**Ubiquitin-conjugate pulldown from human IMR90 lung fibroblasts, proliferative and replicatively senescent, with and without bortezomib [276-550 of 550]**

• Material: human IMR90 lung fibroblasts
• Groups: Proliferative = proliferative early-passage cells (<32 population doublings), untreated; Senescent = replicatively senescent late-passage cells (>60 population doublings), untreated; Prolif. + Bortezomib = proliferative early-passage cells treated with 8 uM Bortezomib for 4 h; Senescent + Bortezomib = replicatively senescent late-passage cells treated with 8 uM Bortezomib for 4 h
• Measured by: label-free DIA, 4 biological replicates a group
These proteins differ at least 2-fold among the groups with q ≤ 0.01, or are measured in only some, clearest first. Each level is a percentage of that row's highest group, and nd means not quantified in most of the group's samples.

| Symbol | Accession | Name | Proliferative | Senescent | Prolif. + Bortezomib | Senescent + Bortezomib |
| --- | --- | --- | --- | --- | --- | --- |
| G2E3 | Q7L622 | G2/M phase-specific E3 ubiquitin-protein ligase | 29 | nd | 100 | 79 |
| KIF18B | Q86Y91 | Kinesin-like protein KIF18B | 69 | 39 | 100 | 61 |
| AURKA | O14965 | Aurora kinase A | 65 | 46 | 100 | 75 |
| SSBP3 | Q9BWW4 | Single-stranded DNA-binding protein 3 | 78 | 47 | 100 | 59 |
| PPP1R15B | Q5SWA1 | Protein phosphatase 1 regulatory subunit 15B | 33 | 33 | 100 | 79 |
| WDR76 | Q9H967 | WD repeat-containing protein 76 | 84 | 46 | 100 | 56 |
| ZNF791 | Q3KP31 | Zinc finger protein 791 | 42 | 52 | 100 | 96 |
| DGKI | O75912 | Diacylglycerol kinase iota | 100 | 47 | 82 | 39 |
| NRG1 | Q02297 | Pro-neuregulin-1, membrane-bound isoform | 37 | 68 | 39 | 100 |
| STIL | Q15468 | SCL-interrupting locus protein | 64 | 39 | 100 | 60 |
| ZBTB1 | Q9Y2K1 | Zinc finger and BTB domain-containing protein 1 | 50 | 38 | 100 | 77 |
| ZNHIT3 | Q15649 | Zinc finger HIT domain-containing protein 3 | 59 | 39 | 100 | 71 |
| TRIM22 | Q8IYM9 | E3 ubiquitin-protein ligase TRIM22 | 44 | 87 | 49 | 100 |
| RNF168 | Q8IYW5 | E3 ubiquitin-protein ligase RNF168 | 64 | 44 | 100 | 74 |
| GPAT3 | Q53EU6 | Glycerol-3-phosphate acyltransferase 3 | 42 | 88 | 48 | 100 |
| CCNI | Q14094 | Cyclin-I | 49 | 37 | 100 | 82 |
| LUM | P51884 | Lumican | 50 | 100 | 39 | 72 |
| IFFO2 | Q5TF58 | Intermediate filament family orphan 2 | 44 | 59 | 84 | 100 |
| BTG1 | P62324 | Protein BTG1 | 35 | nd | 100 | 81 |
| CDCA8 | Q53HL2 | Borealin | 72 | 44 | 100 | 67 |
| CDCA2 | Q69YH5 | Cell division cycle-associated protein 2 | 72 | 46 | 100 | 62 |
| SNURF | Q9Y675 | SNRPN upstream reading frame protein | 28 | nd | 100 | 62 |
| ZNHIT1 | O43257 | Zinc finger HIT domain-containing protein 1 | 36 | 37 | 100 | 82 |
| PTGS2 | P35354 | Prostaglandin G/H synthase 2 | 34 | nd | 100 | 51 |
| KCNK6 | Q9Y257 | Potassium channel subfamily K member 6 | 31 | 100 | 46 | 87 |
| COL18A1 | P39060 | Collagen alpha-1(XVIII) chain | 64 | 100 | 49 | 75 |
| RNF6 | Q9Y252 | E3 ubiquitin-protein ligase RNF6 | 47 | 50 | 100 | 88 |
| HSF2 | Q03933 | Heat shock factor protein 2 | 36 | 40 | 100 | 90 |
| COL2A1 | P02458 | Collagen alpha-1(II) chain | 65 | 46 | 100 | 66 |
| NRIP1 | P48552 | Nuclear receptor-interacting protein 1 | 53 | 39 | 100 | 77 |
| USP22 | Q9UPT9 | Ubiquitin carboxyl-terminal hydrolase 22 | 65 | 47 | 100 | 80 |
| KYNU | Q16719 | Kynureninase | 41 | 100 | 38 | 94 |
| CCDC107 | Q8WV48 | Coiled-coil domain-containing protein 107 | nd | 29 | 74 | 100 |
| CCDC8 | A0A8V8TMN3 | Coiled-coil domain containing 8 | 83 | 47 | 100 | 57 |
| HIPK1 | Q86Z02 | Homeodomain-interacting protein kinase 1 | 51 | 45 | 96 | 100 |
| PJA1 | Q8NG27 | E3 ubiquitin-protein ligase Praja-1 | 71 | 40 | 100 | 54 |
| LAPTM4B | Q86VI4 | Lysosomal-associated transmembrane protein 4B | 100 | 61 | 88 | 48 |
| SCNM1 | Q9BWG6 | Sodium channel modifier 1 | 53 | 42 | 100 | 92 |
| PRC1 | O43663 | Protein regulator of cytokinesis 1 | 65 | 45 | 100 | 68 |
| RHOBTB3 | O94955 | Rho-related BTB domain-containing protein 3 | 73 | 49 | 100 | 64 |
| COL15A1 | P39059 | Collagen alpha-1(XV) chain | 34 | 98 | 37 | 100 |
| BCL6 | P41182 | B-cell lymphoma 6 protein | 40 | 35 | 100 | 90 |
| KLF6 | Q99612 | Krueppel-like factor 6 | 31 | 41 | 91 | 100 |
| KCTD15 | Q96SI1 | BTB/POZ domain-containing protein KCTD15 | 90 | nd | 100 | 32 |
| LIF | P15018 | Leukemia inhibitory factor | 51 | 33 | 100 | 95 |
| ACOX2 | Q99424 | Peroxisomal acyl-coenzyme A oxidase 2 | 93 | 45 | 100 | 44 |
| JUN | P05412 | Transcription factor Jun | 61 | 48 | 100 | 88 |
| PODXL | O00592 | Podocalyxin | 54 | 100 | 49 | 89 |
| ZFAND3 | Q9H8U3 | AN1-type zinc finger protein 3 | 48 | 46 | 100 | 100 |
| USP1 | O94782 | Ubiquitin carboxyl-terminal hydrolase 1 | 78 | 48 | 100 | 61 |
| COL6A1 | P12109 | Collagen alpha-1(VI) chain | 72 | 100 | 46 | 55 |
| MAGEH1 | Q9H213 | Melanoma-associated antigen H1 | 57 | 42 | 100 | 96 |
| CDCA5 | Q96FF9 | Sororin | 76 | 42 | 100 | 58 |
| NUAK2 | Q9H093 | NUAK family SNF1-like kinase 2 | 44 | 36 | 100 | 80 |
| CYBA | P13498 | Cytochrome b-245 light chain | 61 | 49 | 100 | 75 |
| F13A1 | P00488 | Coagulation factor XIII A chain | 65 | 100 | 57 | 29 |
| POLD4 | Q9HCU8 | DNA polymerase delta subunit 4 | 44 | 53 | 90 | 100 |
| FOSL1 | P15407 | Fos-related antigen 1 | 58 | 47 | 100 | 83 |
| F3 | P13726 | Tissue factor | 40 | 90 | 47 | 100 |
| ORC6 | Q9Y5N6 | Origin recognition complex subunit 6 | 67 | 44 | 100 | 64 |
| TSPYL4 | Q9UJ04 | Testis-specific Y-encoded-like protein 4 | 53 | 49 | 100 | 90 |
| PLK2 | Q9NYY3 | Serine/threonine-protein kinase PLK2 | 44 | 20 | 100 | 90 |
| LYN | P07948 | Tyrosine-protein kinase Lyn | 100 | 41 | 94 | 25 |
| MCM10 | Q7L590 | Protein MCM10 homolog | 54 | 44 | 100 | 53 |
| BDNF | P23560 | Neurotrophic factor BDNF precursor form | 57 | 46 | 100 | 94 |
| SREBF1 | P36956 | Sterol regulatory element-binding protein 1 | 50 | 48 | 100 | 98 |
| EIF2AK1 | Q9BQI3 | Eukaryotic translation initiation factor 2-alpha kinase 1 | 47 | 40 | 100 | 89 |
| PCOLCE | Q15113 | Procollagen C-endopeptidase enhancer 1 | 100 | 80 | 54 | 46 |
| TAF9B | Q9HBM6 | Transcription initiation factor TFIID subunit 9B | 71 | 47 | 100 | 73 |
| SLC7A11 | Q9UPY5 | Cystine/glutamate transporter | 91 | 48 | 100 | 50 |
| BTBD8 | Q5XKL5 | BTB/POZ domain-containing protein 8 | 47 | 100 | 50 | 95 |
| ELF4 | Q99607 | ETS-related transcription factor Elf-4 | 32 | 37 | 100 | 63 |
| MIIP | Q5JXC2 | Migration and invasion-inhibitory protein | 48 | 41 | 100 | 74 |
| PRRX1 | P54821 | Paired mesoderm homeobox protein 1 | 78 | 50 | 100 | 68 |
| TNFAIP1 | Q13829 | BTB/POZ domain-containing adapter for CUL3-mediated RhoA degradation protein 2 | 46 | 52 | 82 | 100 |
| TNKS | O95271 | Poly [ADP-ribose] polymerase tankyrase-1 | 52 | 47 | 100 | 96 |
| ORC1 | Q13415 | Origin recognition complex subunit 1 | 74 | 46 | 100 | 49 |
| RIN2 | Q8WYP3 | Ras and Rab interactor 2 | 49 | 48 | 99 | 100 |
| POLH | Q9Y253 | DNA polymerase eta | 47 | 49 | 98 | 100 |
| MBD4 | O95243 | Methyl-CpG-binding domain protein 4 | 70 | 48 | 100 | 74 |
| AURKB | Q96GD4 | Aurora kinase B | 78 | 48 | 100 | 65 |
| S1PR1 | P21453 | Sphingosine 1-phosphate receptor 1 | 100 | 52 | 86 | 41 |
| CCN2 | P29279 | CCN family member 2 | 100 | 63 | 71 | 43 |
| UHMK1 | Q8TAS1 | Serine/threonine-protein kinase Kist | 32 | 34 | 89 | 100 |
| BIRC5 | O15392 | Baculoviral IAP repeat-containing protein 5 | 63 | 39 | 100 | 67 |
| KIF20B | Q96Q89 | Kinesin-like protein KIF20B | 65 | 47 | 100 | 73 |
| CARMIL2 | Q6F5E8 | Capping protein, Arp2/3 and myosin-I linker protein 2 | 100 | 51 | 95 | 42 |
| CKAP2L | Q8IYA6 | Cytoskeleton-associated protein 2-like | 72 | 45 | 100 | 64 |
| DOCK9 | Q9BZ29 | Dedicator of cytokinesis protein 9 | 60 | 100 | 47 | 92 |
| SARAF | Q96BY9 | Store-operated calcium entry-associated regulatory factor | 48 | 58 | 87 | 100 |
| TGFB2 | P61812 | Transforming growth factor beta-2 proprotein | 46 | 100 | 48 | 93 |
| BARD1 | Q99728 | BRCA1-associated RING domain protein 1 | 80 | 41 | 100 | 59 |
| ARRB2 | P32121 | Beta-arrestin-2 | 96 | 45 | 100 | 39 |
| CSTPP1 | Q9H6J7 | Centriolar satellite-associated tubulin polyglutamylase complex regulator 1 | 44 | 38 | 100 | 78 |
| OPLAH | O14841 | 5-oxoprolinase | 50 | 100 | 49 | 92 |
| ATAD5 | Q96QE3 | ATPase family AAA domain-containing protein 5 | 91 | 50 | 100 | 48 |
| TIPIN | Q9BVW5 | TIMELESS-interacting protein | 67 | 46 | 100 | 53 |
| INCENP | Q9NQS7 | Inner centromere protein | 76 | 47 | 100 | 72 |
| ADGRG6 | Q86SQ4 | Adhesion G-protein coupled receptor G6 | 100 | 53 | 92 | 46 |
| SGIP1 | Q9BQI5 | SH3-containing GRB2-like protein 3-interacting protein 1 | 49 | 93 | 53 | 100 |
| IFRD1 | O00458 | Interferon-related developmental regulator 1 | 75 | 49 | 100 | 80 |
| AK4 | P27144 | Adenylate kinase 4, mitochondrial | 36 | 100 | 36 | 96 |
| SPA17 | Q15506 | Sperm surface protein Sp17 | 60 | 42 | 90 | 100 |
| KLF13 | Q9Y2Y9 | Krueppel-like factor 13 | 59 | 44 | 100 | 91 |
| ZNF697 | Q5TEC3 | Zinc finger protein 697 | 60 | 35 | 100 | 83 |
| ODF2 | Q5BJF6 | Outer dense fiber protein 2 | 71 | 48 | 100 | 78 |
| DDX19B | Q9UMR2 | ATP-dependent RNA helicase DDX19B | 100 | 59 | 79 | 47 |
| RTL6 | Q6ICC9 | Retrotransposon Gag-like protein 6 | 66 | 40 | 93 | 100 |
| PLIN2 | Q99541 | Perilipin-2 | 71 | 41 | 100 | 74 |
| POLK | Q9UBT6 | DNA polymerase kappa | 60 | 42 | 89 | 100 |
| SYPL2 | Q5VXT5 | Synaptophysin-like protein 2 | nd | 100 | 28 | 86 |
| RFLNB | Q8N5W9 | Refilin-B | 100 | 49 | 97 | 56 |
| SDE2 | Q6IQ49 | Splicing regulator SDE2 | 64 | 46 | 100 | 78 |
| SPIN4 | Q56A73 | Spindlin-4 | 58 | 39 | 100 | 65 |
| MAMDC2 | Q7Z304 | MAM domain-containing protein 2 | 40 | 100 | 37 | 68 |
| PROSER2 | Q86WR7 | Proline and serine-rich protein 2 | 45 | 100 | 54 | 96 |
| DSN1 | Q9H410 | Kinetochore-associated protein DSN1 homolog | 81 | 48 | 100 | 65 |
| SDC1 | P18827 | Syndecan-1 | 100 | 95 | 77 | 38 |
| SAMD9L | Q8IVG5 | Sterile alpha motif domain-containing protein 9-like | 47 | 100 | 48 | 100 |
| ADGRA3 | Q8IWK6 | Adhesion G protein-coupled receptor A3 | 100 | 57 | 90 | 43 |
| CRYBG1 | Q9Y4K1 | Beta/gamma crystallin domain-containing protein 1 | 50 | 100 | 48 | 88 |
| FMN1 | Q68DA7 | Formin-1 | 43 | 80 | 50 | 100 |
| IGFBP4 | P22692 | Insulin-like growth factor-binding protein 4 | 55 | 100 | 41 | 60 |
| FGFRL1 | Q8N441 | Fibroblast growth factor receptor-like 1 | 100 | 47 | 71 | 32 |
| CBX2 | Q14781 | Chromobox protein homolog 2 | 100 | 51 | 96 | 42 |
| DOK5 | Q9P104 | Docking protein 5 | 39 | nd | 100 | nd |
| RNF138 | Q8WVD3 | E3 ubiquitin-protein ligase RNF138 | 79 | 40 | 100 | 63 |
| CPED1 | A4D0V7 | Cadherin-like and PC-esterase domain-containing protein 1 | 43 | 75 | 73 | 100 |
| MYBL1 | P10243 | Myb-related protein A | 49 | 43 | 90 | 100 |
| HSPG2 | P98160 | Basement membrane-specific heparan sulfate proteoglycan core protein | 38 | 100 | 35 | 27 |
| FAM111B | Q6SJ93 | Serine protease FAM111B | 81 | 49 | 100 | 59 |
| FST | P19883 | Follistatin | 83 | 100 | 49 | 51 |
| RAD51AP1 | Q96B01 | RAD51-associated protein 1 | 75 | 44 | 100 | 67 |
| FAAP20 | Q6NZ36 | Fanconi anemia core complex-associated protein 20 | 44 | nd | 100 | 84 |
| RAD51 | Q06609 | DNA repair protein RAD51 homolog 1 | 81 | 49 | 100 | 62 |
| CCDC82 | Q8N4S0 | Coiled-coil domain-containing protein 82 | 64 | 47 | 100 | 78 |
| GPANK1 | O95872 | G patch domain and ankyrin repeat-containing protein 1 | 67 | 48 | 100 | 86 |
| TPD52L1 | Q16890 | Tumor protein D53 | 46 | 97 | 49 | 100 |
| PRR11 | Q96HE9 | Proline-rich protein 11 | 75 | 50 | 100 | 77 |
| FBLN1 | P23142 | Fibulin-1 | 52 | 100 | 49 | 40 |
| HOXB6 | P17509 | Homeobox protein Hox-B6 | 61 | 47 | 100 | 96 |
| FANCG | O15287 | Fanconi anemia group G protein | 86 | 49 | 100 | 62 |
| NCAM2 | O15394 | Neural cell adhesion molecule 2 | 51 | 100 | 47 | 93 |
| SLIT2 | O94813 | Slit homolog 2 protein | 87 | 100 | 53 | 43 |
| EFNB2 | P52799 | Ephrin-B2 | 35 | 100 | 34 | 30 |
| SNRNP35 | Q16560 | U11/U12 small nuclear ribonucleoprotein 35 kDa protein | 54 | 48 | 100 | 81 |
| CENPM | Q9NSP4 | Centromere protein M | 70 | 47 | 100 | 59 |
| ALDH5A1 | P51649 | Succinate-semialdehyde dehydrogenase, mitochondrial | 50 | 100 | 44 | 94 |
| SUPT20H | Q8NEM7 | Transcription factor SPT20 homolog | 62 | 49 | 100 | 87 |
| VASN | Q6EMK4 | Vasorin | 100 | 99 | 73 | 50 |
| SNCG | O76070 | Gamma-synuclein | 100 | 47 | 100 | 56 |
| TFPT | P0C1Z6 | TCF3 fusion partner | 52 | 49 | 100 | 76 |
| CENPH | Q9H3R5 | Centromere protein H | 80 | 45 | 100 | 65 |
| TERF1 | P54274 | Telomeric repeat-binding factor 1 | 63 | 50 | 100 | 77 |
| KRT19 | P08727 | Keratin, type I cytoskeletal 19 | 58 | 43 | 100 | 30 |
| KMT5A | Q9NQR1 | N-lysine methyltransferase KMT5A | 73 | 36 | 100 | 82 |
| BRIP1 | Q9BX63 | Fanconi anemia group J protein | 73 | 46 | 100 | 60 |
| ZMAT3 | Q9HA38 | Zinc finger matrin-type protein 3 | 42 | 61 | 67 | 100 |
| GAS2L3 | Q86XJ1 | GAS2-like protein 3 | 68 | 45 | 100 | 65 |
| CENPI | Q92674 | Centromere protein I | 71 | 45 | 100 | 64 |
| PAGR1 | Q9BTK6 | PAXIP1-associated glutamate-rich protein 1 | 42 | 33 | 100 | 48 |
| GANC | Q8TET4 | Neutral alpha-glucosidase C | 100 | 57 | 97 | 43 |
| CBY1 | Q9Y3M2 | Protein chibby homolog 1 | 48 | 48 | 100 | 83 |
| CRYAB | P02511 | Alpha-crystallin B chain | 99 | 46 | 100 | 47 |
| SAMD11 | A0A087WU74 | Sterile alpha motif domain containing 11 | 63 | nd | 100 | 42 |
| ZNF93 | P35789 | Zinc finger protein 93 | 41 | nd | 100 | 59 |
| FN1 | P02751 | Fibronectin | 53 | 100 | 45 | 37 |
| TBX5 | Q99593 | T-box transcription factor TBX5 | 67 | 49 | 100 | 75 |
| ARHGAP6 | O43182 | Rho GTPase-activating protein 6 | 50 | 98 | 48 | 100 |
| RAD54B | Q9Y620 | DNA repair and recombination protein RAD54B | 71 | 48 | 100 | 51 |
| RAB3IL1 | Q8TBN0 | Guanine nucleotide exchange factor for Rab-3A | 50 | 89 | 44 | 100 |
| ZFP36 | P26651 | mRNA decay activator protein ZFP36 | nd | 33 | 100 | 92 |
| CPM | P14384 | Carboxypeptidase M | 99 | nd | 100 | 24 |
| TGIF1 | Q15583 | Homeobox protein TGIF1 | 61 | 49 | 100 | 82 |
| E2F7 | Q96AV8 | Transcription factor E2F7 | 40 | nd | 100 | 86 |
| ZUP1 | Q96AP4 | Zinc finger-containing ubiquitin peptidase 1 | nd | 39 | 100 | 72 |
| PIK3IP1 | Q96FE7 | Phosphoinositide-3-kinase-interacting protein 1 | 47 | 100 | nd | 38 |
| PRICKLE1 | Q96MT3 | Prickle-like protein 1 | 48 | 65 | 59 | 100 |
| BTG3 | Q14201 | Protein BTG3 | 35 | nd | 100 | 65 |
| CSDC2 | Q9Y534 | Cold shock domain-containing protein C2 | 100 | 61 | 53 | 37 |
| NTSR1 | P30989 | Neurotensin receptor type 1 | 46 | 100 | 55 | 97 |
| DNAJC18 | Q9H819 | DnaJ homolog subfamily C member 18 | 53 | 39 | 98 | 100 |
| GPC1 | P35052 | Glypican-1 | 59 | 100 | 45 | 48 |
| NKX3-1 | Q99801 | Homeobox protein Nkx-3.1 | 41 | nd | 100 | 97 |
| CDCA4 | Q9BXL8 | Cell division cycle-associated protein 4 | 38 | nd | 100 | 52 |
| CXXC5 | Q7LFL8 | CXXC-type zinc finger protein 5 | 62 | 42 | 100 | 79 |
| PPARG | A0A494C012 | Peroxisome proliferator-activated receptor gamma | nd | 39 | 55 | 100 |
| BACE2 | Q9Y5Z0 | Beta-secretase 2 | 100 | 49 | 88 | 55 |
| NRP2 | O60462 | Neuropilin-2 | 100 | 98 | 74 | 44 |
| CDKN3 | Q16667 | Cyclin-dependent kinase inhibitor 3 | 72 | 37 | 100 | 71 |
| ZNF430 | Q9H8G1 | Zinc finger protein 430 | 59 | 49 | 100 | 68 |
| TMEM53 | Q6P2H8 | Transmembrane protein 53 | 39 | 89 | nd | 100 |
| NEFM | P07197 | Neurofilament medium polypeptide | 100 | 46 | 90 | nd |
| NRP1 | O14786 | Neuropilin-1 | 92 | 100 | 79 | 43 |
| JADE1 | Q6IE81 | Protein Jade-1 | 83 | 50 | 100 | 65 |
| ARHGAP19 | Q14CB8 | Rho GTPase-activating protein 19 | 48 | 45 | 100 | 53 |
| LAYN | Q6UX15 | Layilin | 94 | 100 | 75 | 50 |
| FANCE | Q9HB96 | Fanconi anemia group E protein | 62 | 45 | 100 | 60 |
| GALNT15 | Q8N3T1 | Polypeptide N-acetylgalactosaminyltransferase 15 | 45 | 98 | 64 | 100 |
| CORIN | Q9Y5Q5 | Atrial natriuretic peptide-converting enzyme | 72 | 47 | 100 | 54 |
| PCMTD1 | Q96MG8 | Protein-L-isoaspartate O-methyltransferase domain-containing protein 1 | 48 | 88 | 59 | 100 |
| ZXDC | Q2QGD7 | Zinc finger protein ZXDC | 41 | 42 | 100 | 86 |
| PPM1H | Q9ULR3 | Protein phosphatase 1H | 39 | 100 | 48 | 96 |
| AFF1 | P51825 | AF4/FMR2 family member 1 | 42 | 49 | 85 | 100 |
| SGO1 | Q5FBB7 | Shugoshin 1 | 69 | 32 | 100 | 58 |
| FBXO31 | Q5XUX0 | F-box only protein 31 | 49 | 64 | 100 | 94 |
| PRSS23 | O95084 | Serine protease 23 | 59 | 100 | 45 | 43 |
| CEBPD | P49716 | CCAAT/enhancer-binding protein delta | 48 | 53 | 89 | 100 |
| LDB2 | O43679 | LIM domain-binding protein 2 | 59 | nd | 100 | 50 |
| CTSH | P09668 | Pro-cathepsin H | 47 | 100 | nd | 83 |
| CEP72 | Q9P209 | Centrosomal protein of 72 kDa | 51 | 35 | 100 | 53 |
| FBXO2 | Q9UK22 | F-box only protein 2 | 44 | 89 | 51 | 100 |
| ZBTB46 | Q86UZ6 | Zinc finger and BTB domain-containing protein 46 | 45 | 46 | 100 | 92 |
| DNAJB9 | Q9UBS3 | DnaJ homolog subfamily B member 9 | 45 | 57 | 77 | 100 |
| GBP3 | Q9H0R5 | Guanylate-binding protein 3 | 47 | 61 | 83 | 100 |
| TRIM35 | Q9UPQ4 | E3 ubiquitin-protein ligase TRIM35 | nd | 43 | 100 | 82 |
| CA13 | Q8N1Q1 | Carbonic anhydrase 13 | 100 | 55 | 96 | 49 |
| TAMALIN | Q7Z6J2 | Protein TAMALIN | 44 | 49 | 76 | 100 |
| ANKRD12 | Q6UB98 | Ankyrin repeat domain-containing protein 12 | 72 | 43 | 100 | 88 |
| NPR3 | P17342 | Atrial natriuretic peptide receptor 3 | 100 | 75 | 89 | 48 |
| MAB21L2 | Q9Y586 | Protein mab-21-like 2 | 86 | nd | 100 | 50 |
| NET1 | Q7Z628 | Neuroepithelial cell-transforming gene 1 protein | 44 | nd | 100 | 74 |
| ZNF3 | P17036 | Zinc finger protein 3 | 63 | 36 | 100 | 61 |
| NEDD9 | Q14511 | Enhancer of filamentation 1 | 43 | 68 | 70 | 100 |
| SIVA1 | O15304 | Apoptosis regulatory protein Siva | nd | 42 | 99 | 100 |
| SMAD9 | O15198 | Mothers against decapentaplegic homolog 9 | 65 | 47 | 100 | 65 |
| PCNX4 | Q63HM2 | Pecanex-like protein 4 | 60 | 38 | 100 | 95 |
| NEIL3 | Q8TAT5 | Endonuclease 8-like 3 | 70 | nd | 100 | 48 |
| S100PBP | Q96BU1 | S100P-binding protein | 48 | 51 | 100 | 80 |
| SALL2 | Q9Y467 | Sal-like protein 2 | 63 | 50 | 100 | 78 |
| RAB40B | Q12829 | Ras-related protein Rab-40B | nd | 44 | 55 | 100 |
| SBNO2 | Q9Y2G9 | Protein strawberry notch homolog 2 | 61 | 46 | 100 | 83 |
| PCDHGA11 | Q9Y5H2 | Protocadherin gamma-A11 | 100 | 39 | 96 | 46 |
| KIAA0586 | Q9BVV6 | Protein TALPID3 | 67 | 48 | 100 | 82 |
| PTMA | P06454 | Prothymosin alpha | 82 | 44 | 100 | 44 |
| SLX1A | Q9BQ83 | Structure-specific endonuclease subunit SLX1 | 39 | nd | 100 | 83 |
| SEMA5A | Q13591 | Semaphorin-5A | 100 | 65 | 76 | 38 |
| AMOT | Q4VCS5 | Angiomotin | 51 | 42 | 100 | 65 |
| SPTBN2 | O15020 | Spectrin beta chain, non-erythrocytic 2 | 82 | 100 | 45 | 63 |
| SNAPC2 | Q13487 | snRNA-activating protein complex subunit 2 | 41 | nd | 100 | 88 |
| EFNB1 | P98172 | Ephrin-B1 | 100 | 78 | 90 | 49 |
| CEMIP | Q8WUJ3 | Cell migration-inducing and hyaluronan-binding protein | 100 | 42 | 89 | 48 |
| ADAMTSL1 | Q8N6G6 | ADAMTS-like protein 1 | 63 | 100 | 41 | 75 |
| CCNF | P41002 | Cyclin-F | 44 | nd | 100 | 57 |
| ZNF496 | Q96IT1 | Zinc finger protein 496 | 63 | 44 | 100 | 58 |
| KITLG | P21583 | Kit ligand | 50 | 45 | 100 | 54 |
| DNALI1 | O14645 | Axonemal dynein light intermediate polypeptide 1 | 46 | nd | 100 | 50 |
| TTLL7 | Q6ZT98 | Tubulin polyglutamylase TTLL7 | 45 | 82 | 100 | 93 |
| BAHD1 | Q8TBE0 | Bromo adjacent homology domain-containing 1 protein | 38 | nd | 100 | 92 |
| BRCA1 | P38398 | Breast cancer type 1 susceptibility protein | 76 | 50 | 100 | 81 |
| KLF3 | P57682 | Krueppel-like factor 3 | 87 | 45 | 100 | 81 |
| ASPHD1 | Q5U4P2 | Aspartate beta-hydroxylase domain-containing protein 1 | 76 | 48 | 100 | 65 |
| TMEM158 | Q8WZ71 | Transmembrane protein 158 | nd | 57 | 50 | 100 |
| VLDLR | P98155 | Very low-density lipoprotein receptor | 100 | 50 | 79 | 40 |
| TRABD2A | Q86V40 | Metalloprotease TIKI1 | 77 | 48 | 100 | 85 |
| MFAP3 | P55082 | Microfibril-associated glycoprotein 3 | 81 | 47 | 100 | 69 |
| CASP8AP2 | Q9UKL3 | CASP8-associated protein 2 | 64 | 47 | 100 | 61 |
| TMEM106C | Q9BVX2 | Transmembrane protein 106C | 100 | 78 | 89 | 43 |
| NSUN3 | Q9H649 | tRNA (cytosine(34)-C(5))-methyltransferase, mitochondrial | 49 | 45 | 100 | 79 |
| CENPO | Q9BU64 | Centromere protein O | 76 | 49 | 100 | 55 |
| MAP9 | Q49MG5 | Microtubule-associated protein 9 | 47 | 50 | 80 | 100 |
| SLFN12 | Q8IYM2 | Ribonuclease SLFN12 | nd | 45 | 69 | 100 |
| PHF11 | Q9UIL8 | PHD finger protein 11 | 46 | 58 | 84 | 100 |
| MIS18BP1 | Q6P0N0 | Mis18-binding protein 1 | 61 | nd | 100 | 47 |
| ELFN2 | Q5R3F8 | Protein phosphatase 1 regulatory subunit 29 | 56 | 100 | 47 | 84 |
| CEP15 | Q9HBI5 | Centrosomal protein 15 | 63 | 49 | 100 | 94 |
| PPRC1 | Q5VV67 | Peroxisome proliferator-activated receptor gamma coactivator-related protein 1 | 68 | 43 | 100 | 79 |
| CENPQ | Q7L2Z9 | Centromere protein Q | 58 | 42 | 100 | 53 |
| MKRN1 | Q9UHC7 | E3 ubiquitin-protein ligase makorin-1 | 49 | 68 | 72 | 100 |
| SLC8B1 | Q6J4K2 | Mitochondrial sodium/calcium exchanger protein | 49 | 100 | 76 | 81 |
| TMEM135 | Q86UB9 | Transmembrane protein 135 | 48 | 65 | 62 | 100 |
| ETAA1 | Q9NY74 | Ewing's tumor-associated antigen 1 | 74 | 55 | 100 | 50 |
| TMEM183A | Q8IXX5 | Transmembrane protein 183A | 49 | 73 | 72 | 100 |
| DEDD | O75618 | Death effector domain-containing protein | 49 | 76 | 98 | 100 |
| PLEKHG3 | A1L390 | Pleckstrin homology domain-containing family G member 3 | 85 | 49 | 100 | 50 |